**Proteome of human iPSCs and iPSC-derived hepatocytes with and without a MIC13 splice-site variant [1-244 of 2440]**

Human induced pluripotent stem cells were edited with CRISPR/Cas9 to carry the MIC13 c.260-2A>G variant, a splice-acceptor change that causes a mitochondrial hepato-encephalopathy. Both edited and control lines were then differentiated into hepatocyte-like cells through definitive endoderm and hepatic endoderm stages, with final maturation in medium containing HGF, oncostatin M, dexamethasone and fetal bovine serum. MIC13 is a subunit of the MICOS complex, which shapes mitochondrial cristae, so its loss is expected to disturb mitochondrial structure and metabolism. Undifferentiated and differentiated cells of both genotypes were profiled side by side.

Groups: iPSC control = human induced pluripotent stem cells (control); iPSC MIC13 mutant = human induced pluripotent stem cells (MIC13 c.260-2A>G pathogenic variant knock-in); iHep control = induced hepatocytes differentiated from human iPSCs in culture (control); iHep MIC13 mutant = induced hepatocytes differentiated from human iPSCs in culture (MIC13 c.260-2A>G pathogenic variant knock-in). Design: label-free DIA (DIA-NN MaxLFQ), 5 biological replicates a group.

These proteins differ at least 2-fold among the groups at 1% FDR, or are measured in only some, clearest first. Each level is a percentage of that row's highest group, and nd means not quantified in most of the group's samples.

gene	accession	protein_name	iPSC control	iPSC MIC13 mutant	iHep control	iHep MIC13 mutant
ANXA2	P07355	Annexin A2	4	1	97	100
CTSB	P07858	Cathepsin B	3	2	100	92
PLIN2	Q99541	Perilipin-2	3	<1	100	63
ALDH6A1	Q02252	Methylmalonate-semialdehyde/malonate-semialdehyde dehydrogenase [acylating], mitochondrial	3	5	90	100
GATM	P50440	Glycine amidinotransferase, mitochondrial	3	3	95	100
S100A16	Q96FQ6	Protein S100-A16	13	1	81	100
P4HA1	P13674	Prolyl 4-hydroxylase subunit alpha-1	6	4	81	100
S100A10	P60903	Protein S100-A10	4	1	84	100
IGSF1	Q8N6C5	Immunoglobulin superfamily member 1	5	5	59	100
GSTK1	Q9Y2Q3	Glutathione S-transferase kappa 1	4	6	98	100
COL18A1	P39060	Collagen alpha-1(XVIII) chain	5	4	84	100
ABAT	P80404	4-aminobutyrate aminotransferase, mitochondrial	2	4	100	71
PVR	P15151	Poliovirus receptor	7	5	100	91
ECT2	Q9H8V3	Protein ECT2	100	77	4	4
VIL1	P09327	Villin-1	4	4	78	100
CHDH	Q8NE62	Choline dehydrogenase, mitochondrial	5	8	81	100
REEP6	Q96HR9	Receptor expression-enhancing protein 6	4	3	100	92
ACOT1	Q86TX2	Acyl-coenzyme A thioesterase 1	11	6	100	60
ACAA1	P09110	3-ketoacyl-CoA thiolase, peroxisomal	7	6	100	95
CAT	P04040	Catalase	8	8	100	94
GLUD1	P00367	Glutamate dehydrogenase 1, mitochondrial	10	9	100	84
GLUL	P15104	Glutamine synthetase	6	6	100	61
ASAH1	Q13510	Acid ceramidase	9	5	100	92
MAOB	P27338	Amine oxidase [flavin-containing] B	10	7	97	100
MCM7	P33993	DNA replication licensing factor MCM7	100	98	8	5
S100A14	Q9HCY8	Protein S100-A14	4	nd	82	100
MCM4	P33991	DNA replication licensing factor MCM4	100	89	11	4
MCM6	Q14566	DNA replication licensing factor MCM6	100	95	9	6
PDIA5	Q14554	Protein disulfide-isomerase A5	11	7	100	96
HDHD3	Q9BSH5	Haloacid dehalogenase-like hydrolase domain-containing protein 3	8	7	100	93
GGH	Q92820	Gamma-glutamyl hydrolase	11	9	77	100
ACSF2	Q96CM8	Medium-chain acyl-CoA ligase ACSF2, mitochondrial	7	8	100	100
RAB17	Q9H0T7	Ras-related protein Rab-17	13	5	100	81
PLCD1	P51178	1-phosphatidylinositol 4,5-bisphosphate phosphodiesterase delta-1	8	7	82	100
MPC2	O95563	Mitochondrial pyruvate carrier 2	8	4	90	100
GSN	P06396	Gelsolin	6	10	78	100
DPP7	Q9UHL4	Dipeptidyl peptidase 2	6	5	66	100
COL4A1	P02462	Collagen alpha-1(IV) chain	10	8	100	81
FBLN2	P98095	Fibulin-2	7	5	40	100
MDN1	Q9NU22	Midasin	100	74	8	11
PC	P11498	Pyruvate carboxylase, mitochondrial	10	11	100	75
ACSL1	P33121	Long-chain-fatty-acid--CoA ligase 1	9	7	100	95
NQO1	P15559	NAD(P)H dehydrogenase [quinone] 1	9	8	100	88
MCM2	P49736	DNA replication licensing factor MCM2	100	100	8	6
ALDH2	P05091	Aldehyde dehydrogenase, mitochondrial	8	9	97	100
ANXA3	P12429	Annexin A3	12	7	88	100
P4HA2	O15460	Prolyl 4-hydroxylase subunit alpha-2	13	10	92	100
MCM3	P25205	DNA replication licensing factor MCM3	100	85	10	6
ACADSB	P45954	Short/branched chain specific acyl-CoA dehydrogenase, mitochondrial	11	15	100	85
BIN1	O00499	Myc box-dependent-interacting protein 1	9	11	91	100
ALDH5A1	P51649	Succinate-semialdehyde dehydrogenase, mitochondrial	11	10	89	100
ADAM9	Q13443	Disintegrin and metalloproteinase domain-containing protein 9	8	7	100	95
LAMA1	P25391	Laminin subunit alpha-1	13	10	100	90
KRT19	P08727	Keratin, type I cytoskeletal 19	9	10	88	100
SIDT2	Q8NBJ9	SID1 transmembrane family member 2	7	5	100	97
AK4	P27144	Adenylate kinase 4, mitochondrial	13	10	100	90
ASNS	P08243	Asparagine synthetase [glutamine-hydrolyzing]	63	100	9	6
COL4A2	P08572	Collagen alpha-2(IV) chain	9	8	100	83
FN1	P02751	Fibronectin	6	nd	61	100
AKR1C3	P42330	Aldo-keto reductase family 1 member C3	8	2	95	100
RPL22L1	Q6P5R6	Ribosomal protein eL22-like	100	97	nd	6
PROM1	O43490	Prominin-1	15	10	96	100
VIM	P08670	Vimentin	14	12	80	100
B4GALT1	P15291	Beta-1,4-galactosyltransferase 1	12	10	100	93
H1-1	Q02539	Histone H1.1	100	3	22	nd
FLNB	O75369	Filamin-B	15	10	100	91
EHHADH	Q08426	Peroxisomal bifunctional enzyme	9	nd	100	62
FAM114A1	Q8IWE2	Protein NOXP20	13	8	100	87
FADS2	O95864	Acyl-CoA 6-desaturase	100	87	11	10
LAMB1	P07942	Laminin subunit beta-1	23	12	100	93
RCC2	Q9P258	Protein RCC2	89	100	12	11
LGALS3	P17931	Galectin-3	5	5	68	100
PFAS	O15067	Phosphoribosylformylglycinamidine synthase	73	100	11	10
B4GALT5	O43286	Beta-1,4-galactosyltransferase 5	3	4	100	82
PON2	Q15165	Serum paraoxonase/arylesterase 2	14	9	100	90
GJA1	P17302	Gap junction alpha-1 protein	100	58	11	16
S100A13	Q99584	Protein S100-A13	6	5	69	100
CDH2	P19022	Cadherin-2	10	9	88	100
NFXL1	Q6ZNB6	NF-X1-type zinc finger protein NFXL1	100	68	10	11
PPL	O60437	Periplakin	15	10	100	85
DPPA4	Q7L190	Developmental pluripotency-associated protein 4	100	99	19	7
MACROD1	Q9BQ69	ADP-ribose glycohydrolase MACROD1	9	14	87	100
ITGA5	P08648	Integrin alpha-5	12	13	100	85
KRT8	P05787	Keratin, type II cytoskeletal 8	15	10	100	95
MRC2	Q9UBG0	C-type mannose receptor 2	12	12	47	100
ERMP1	Q7Z2K6	Endoplasmic reticulum metallopeptidase 1	16	14	100	94
SLC35F6	Q8N357	Solute carrier family 35 member F6	13	10	100	61
GAA	P10253	Lysosomal alpha-glucosidase	14	15	82	100
SMPD1	P17405	Sphingomyelin phosphodiesterase	8	9	100	72
CTSA	P10619	Lysosomal protective protein	13	11	95	100
ECD	O95905	Protein ecdysoneless homolog	87	100	16	8
RIT1	Q92963	GTP-binding protein Rit1	11	11	100	78
FKBP11	Q9NYL4	Peptidyl-prolyl cis-trans isomerase FKBP11	13	11	94	100
CD99	P14209	CD99 antigen	6	6	100	88
CPS1	P31327	Carbamoyl-phosphate synthase [ammonia], mitochondrial	nd	6	67	100
PTGR1	Q14914	Prostaglandin reductase 1	10	5	100	87
DUT	P33316	Deoxyuridine 5'-triphosphate nucleotidohydrolase, mitochondrial	79	100	11	14
MAT2A	P31153	S-adenosylmethionine synthase isoform type-2	67	100	14	12
PKP2	Q99959	Plakophilin-2	26	12	100	76
ABHD11	Q8NFV4	sn-1-specific diacylglycerol lipase ABHD11	14	13	89	100
LRRC1	Q9BTT6	Leucine-rich repeat-containing protein 1	14	13	92	100
PPAT	Q06203	Amidophosphoribosyltransferase	71	100	11	14
CRELD1	Q96HD1	Protein disulfide isomerase CRELD1	7	8	100	96
MCM5	P33992	DNA replication licensing factor MCM5	100	78	11	11
TST	Q16762	Thiosulfate sulfurtransferase	14	17	84	100
PYCR1	P32322	Pyrroline-5-carboxylate reductase 1, mitochondrial	16	17	93	100
CTSZ	Q9UBR2	Cathepsin Z	12	16	90	100
HOOK3	Q86VS8	Protein Hook homolog 3	12	15	100	79
HEXB	P07686	Beta-hexosaminidase subunit beta	13	13	100	99
ATP1B1	P05026	Sodium/potassium-transporting ATPase subunit beta-1	20	12	93	100
TMEM120A	Q9BXJ8	Transmembrane protein 120A	8	8	100	85
PASK	Q96RG2	PAS domain-containing serine/threonine-protein kinase	95	100	9	10
CCNB1	P14635	G2/mitotic-specific cyclin-B1	100	86	nd	7
GLB1	P16278	Beta-galactosidase	14	14	98	100
FLNC	Q14315	Filamin-C	14	11	81	100
CALD1	Q05682	Caldesmon	27	14	100	94
ACADVL	P49748	Very long-chain specific acyl-CoA dehydrogenase, mitochondrial	13	12	87	100
EPPK1	P58107	Epiplakin	18	12	100	88
SNTB1	Q13884	Beta-1-syntrophin	17	19	92	100
LIG1	P18858	DNA ligase 1	68	100	8	11
IL6ST	P40189	Interleukin-6 receptor subunit beta	5	nd	100	98
SCARB2	Q14108	Lysosome membrane protein 2	15	14	86	100
EPHX2	P34913	Bifunctional epoxide hydrolase 2	nd	6	93	100
SALL2	Q9Y467	Sal-like protein 2	100	98	9	nd
LNPK	Q9C0E8	Endoplasmic reticulum junction formation protein lunapark	18	13	78	100
KPNA2	P52292	Importin subunit alpha-1	99	100	9	8
ADD3	Q9UEY8	Gamma-adducin	20	17	80	100
DMD	P11532	Dystrophin	20	16	100	92
AHNAK	Q09666	Neuroblast differentiation-associated protein AHNAK	5	10	97	100
SCD	O00767	Stearoyl-CoA desaturase	100	86	12	10
COA7	Q96BR5	Cytochrome c oxidase assembly factor 7	100	87	25	12
HEXA	P06865	Beta-hexosaminidase subunit alpha	16	16	96	100
PCDH7	O60245	Protocadherin-7	14	15	100	91
H1-0	P07305	Histone H1.0	19	10	100	67
SARDH	Q9UL12	Sarcosine dehydrogenase, mitochondrial	nd	12	81	100
STX12	Q86Y82	Syntaxin-12	7	11	100	73
CAMK2D	Q13557	Calcium/calmodulin-dependent protein kinase type II subunit delta	6	6	92	100
CTSH	P09668	Pro-cathepsin H	7	nd	100	79
MFGE8	Q08431	Lactadherin	13	25	84	100
PCNA	P12004	Proliferating cell nuclear antigen	69	100	10	11
FUCA1	P04066	Tissue alpha-L-fucosidase	14	14	87	100
PCSK9	Q8NBP7	Proprotein convertase subtilisin/kexin type 9	100	31	6	nd
DECR2	Q9NUI1	Peroxisomal 2,4-dienoyl-CoA reductase [(3E)-enoyl-CoA-producing]	21	12	100	88
HSDL2	Q6YN16	Hydroxysteroid dehydrogenase-like protein 2	18	12	100	91
ECI2	O75521	Enoyl-CoA delta isomerase 2	17	17	99	100
DCTPP1	Q9H773	dCTP pyrophosphatase 1	100	49	51	11
HMGCL	P35914	Hydroxymethylglutaryl-CoA lyase, mitochondrial	13	10	100	93
SPARC	P09486	SPARC	28	13	93	100
ABHD6	Q9BV23	Monoacylglycerol lipase ABHD6	10	10	100	92
DNAAF5	Q86Y56	Dynein axonemal assembly factor 5	80	100	12	13
STXBP2	Q15833	Syntaxin-binding protein 2	22	20	100	100
EPB41L1	Q9H4G0	Band 4.1-like protein 1	15	nd	100	98
HIBADH	P31937	3-hydroxyisobutyrate dehydrogenase, mitochondrial	15	18	100	100
SEC22B	O75396	Vesicle-trafficking protein SEC22b	21	17	98	100
NIPSNAP1	Q9BPW8	Protein NipSnap homolog 1	16	22	96	100
ETFB	P38117	Electron transfer flavoprotein subunit beta	17	17	100	93
VAT1	Q99536	Synaptic vesicle membrane protein VAT-1 homolog	14	17	100	86
GNS	P15586	N-acetylglucosamine-6-sulfatase	9	11	100	99
ACOT2	P49753	Acyl-coenzyme A thioesterase 2, mitochondrial	7	nd	100	40
MKI67	P46013	Proliferation marker protein Ki-67	99	100	14	18
DNMT1	P26358	DNA (cytosine-5)-methyltransferase 1	88	100	18	13
ABCD1	P33897	ATP-binding cassette sub-family D member 1	18	10	100	64
SUCLG2	Q96I99	Succinate--CoA ligase [GDP-forming] subunit beta, mitochondrial	13	14	100	99
PPFIBP2	Q8ND30	Liprin-beta-2	14	16	100	84
DEPTOR	Q8TB45	DEP domain-containing mTOR-interacting protein	7	nd	72	100
PLTP	P55058	Phospholipid transfer protein	100	78	22	14
SLC7A6	Q92536	Y+L amino acid transporter 2	18	15	100	92
CYB5R3	P00387	NADH-cytochrome b5 reductase 3	21	16	92	100
LLGL2	Q6P1M3	LLGL scribble cell polarity complex component 2	29	18	100	99
GPC3	P51654	Glypican-3	11	12	46	100
ARSB	P15848	Arylsulfatase B	20	20	90	100
SLC39A10	Q9ULF5	Zinc transporter ZIP10	100	91	14	16
NAGA	P17050	Alpha-N-acetylgalactosaminidase	21	19	79	100
APOE	P02649	Apolipoprotein E	19	16	59	100
AGMAT	Q9BSE5	Guanidino acid hydrolase, mitochondrial	14	14	100	99
CD320	Q9NPF0	CD320 antigen	96	100	10	12
CYB5R1	Q9UHQ9	NADH-cytochrome b5 reductase 1	13	13	100	89
ACADS	P16219	Short-chain specific acyl-CoA dehydrogenase, mitochondrial	9	nd	100	86
ALDH1A1	P00352	Aldehyde dehydrogenase 1A1	10	nd	86	100
IDH2	P48735	Isocitrate dehydrogenase [NADP], mitochondrial	16	17	91	100
ACAA2	P42765	3-ketoacyl-CoA thiolase, mitochondrial	21	18	100	99
ENDOD1	O94919	Endonuclease domain-containing 1 protein	6	8	98	100
AK3	Q9UIJ7	GTP:AMP phosphotransferase AK3, mitochondrial	18	17	100	83
ICAM1	P05362	Intercellular adhesion molecule 1	12	16	100	57
TPP1	O14773	Tripeptidyl-peptidase 1	16	15	92	100
ETFA	P13804	Electron transfer flavoprotein subunit alpha, mitochondrial	18	17	100	83
EPS8L2	Q9H6S3	Epidermal growth factor receptor kinase substrate 8-like protein 2	11	9	90	100
ATP2B4	P23634	Plasma membrane calcium-transporting ATPase 4	21	19	100	97
ANP32E	Q9BTT0	Acidic leucine-rich nuclear phosphoprotein 32 family member E	64	100	14	18
GALC	P54803	Galactocerebrosidase	13	18	72	100
CKB	P12277	Creatine kinase B-type	22	16	72	100
EGFR	P00533	Epidermal growth factor receptor	14	15	100	93
SEMA6A	Q9H2E6	Semaphorin-6A	100	65	17	13
ASPH	Q12797	Aspartyl/asparaginyl beta-hydroxylase	20	22	100	100
ABCG2	Q9UNQ0	Broad substrate specificity ATP-binding cassette transporter ABCG2	10	nd	100	98
SARG	Q9BW04	Specifically androgen-regulated gene protein	nd	10	99	100
FGFR4	P22455	Fibroblast growth factor receptor 4	23	17	87	100
THBS1	P07996	Thrombospondin-1	25	16	100	83
ITGA3	P26006	Integrin alpha-3	22	16	62	100
MTTP	P55157	Microsomal triglyceride transfer protein large subunit	24	14	88	100
DDX20	Q9UHI6	Probable ATP-dependent RNA helicase DDX20	100	87	21	20
ECE1	P42892	Endothelin-converting enzyme 1	27	20	100	81
DNAJB6	O75190	DnaJ homolog subfamily B member 6	100	94	12	11
CRABP1	P29762	Cellular retinoic acid-binding protein 1	69	100	7	nd
NASP	P49321	Nuclear autoantigenic sperm protein	73	100	14	16
PALM2AKAP2	Q9Y2D5	PALM2-AKAP2 fusion protein	18	14	100	81
ACTA1	P68133	Actin, alpha skeletal muscle	16	21	93	100
BCAT2	O15382	Branched-chain-amino-acid aminotransferase, mitochondrial	20	24	100	96
HSPG2	P98160	Basement membrane-specific heparan sulfate proteoglycan core protein	19	19	82	100
DECR1	Q16698	2,4-dienoyl-CoA reductase [(3E)-enoyl-CoA-producing], mitochondrial	21	21	100	95
DDX21	Q9NR30	Nucleolar RNA helicase 2	100	74	21	17
TAPBP	O15533	Tapasin	15	22	100	69
GART	P22102	Trifunctional purine biosynthetic protein adenosine-3	79	100	18	17
ZNF483	Q8TF39	Zinc finger protein 483	100	77	nd	9
ANXA6	P08133	Annexin A6	16	16	63	100
LRP4	O75096	Low-density lipoprotein receptor-related protein 4	36	15	93	100
HTRA2	O43464	Serine protease HTRA2, mitochondrial	24	18	100	92
ACOT9	Q9Y305	Acyl-coenzyme A thioesterase 9, mitochondrial	33	17	100	52
CRAT	P43155	Carnitine O-acetyltransferase	nd	4	85	100
MTHFD2	P13995	Bifunctional methylenetetrahydrofolate dehydrogenase/cyclohydrolase, mitochondrial	100	71	18	16
TLN2	Q9Y4G6	Talin-2	22	24	90	100
CORO2A	Q92828	Coronin-2A	18	16	100	97
LMAN1	P49257	Protein ERGIC-53	22	21	77	100
CECR2	Q9BXF3	Chromatin remodeling regulator CECR2	100	90	13	18
EPHX1	P07099	Epoxide hydrolase 1	33	20	100	83
FBXO2	Q9UK22	F-box only protein 2	21	17	100	87
HMGCS1	Q01581	Hydroxymethylglutaryl-CoA synthase, cytoplasmic	79	100	20	18
PIPOX	Q9P0Z9	Peroxisomal sarcosine oxidase	100	62	15	9
CNBP	P62633	CCHC-type zinc finger nucleic acid binding protein	92	100	22	24
UTRN	P46939	Utrophin	29	23	91	100
UTP20	O75691	Small subunit processome component 20 homolog	100	70	16	19
FAR1	Q8WVX9	Fatty acyl-CoA reductase 1	100	84	27	13
SCARB1	Q8WTV0	Scavenger receptor class B member 1	13	nd	100	83
PTPRF	P10586	Receptor-type tyrosine-protein phosphatase F	23	21	76	100
TSPAN13	O95857	Tetraspanin-13	12	10	100	75
NPM3	O75607	Nucleoplasmin-3	100	72	15	15
VCAN	P13611	Versican core protein	100	98	23	23
STOM	P27105	Stomatin	53	15	100	75
PRCP	P42785	Lysosomal Pro-X carboxypeptidase	20	20	94	100
PALLD	Q8WX93	Palladin	16	14	100	70
B4GALT7	Q9UBV7	Beta-1,4-galactosyltransferase 7	20	19	91	100
ZNF146	Q15072	Zinc finger protein OZF	100	90	15	18
AGPAT2	O15120	1-acyl-sn-glycerol-3-phosphate acyltransferase beta	17	17	100	77
KDM2B	Q8NHM5	Lysine-specific demethylase 2B	100	81	13	17

DNA replication licensing factors MCM4, MCM6 and MCM7, and the cytokinesis factor ECT2, peak in the proliferating stem cells and are low after differentiation, while metabolic enzymes such as glutamine synthetase (GLUL), catalase, peroxisomal thiolase ACAA1, GATM and ALDH6A1 peak in the hepatocyte-like cells. The lipid droplet protein perilipin-2 is lower in mutant than in control hepatocyte-like cells. These cells are immature hepatocyte-like cells rather than adult hepatocytes. The five replicates per group are repeated cultures of a single edited line and a single control line, not samples from different individuals, so some differences between genotypes may reflect line-specific variation or differentiation efficiency.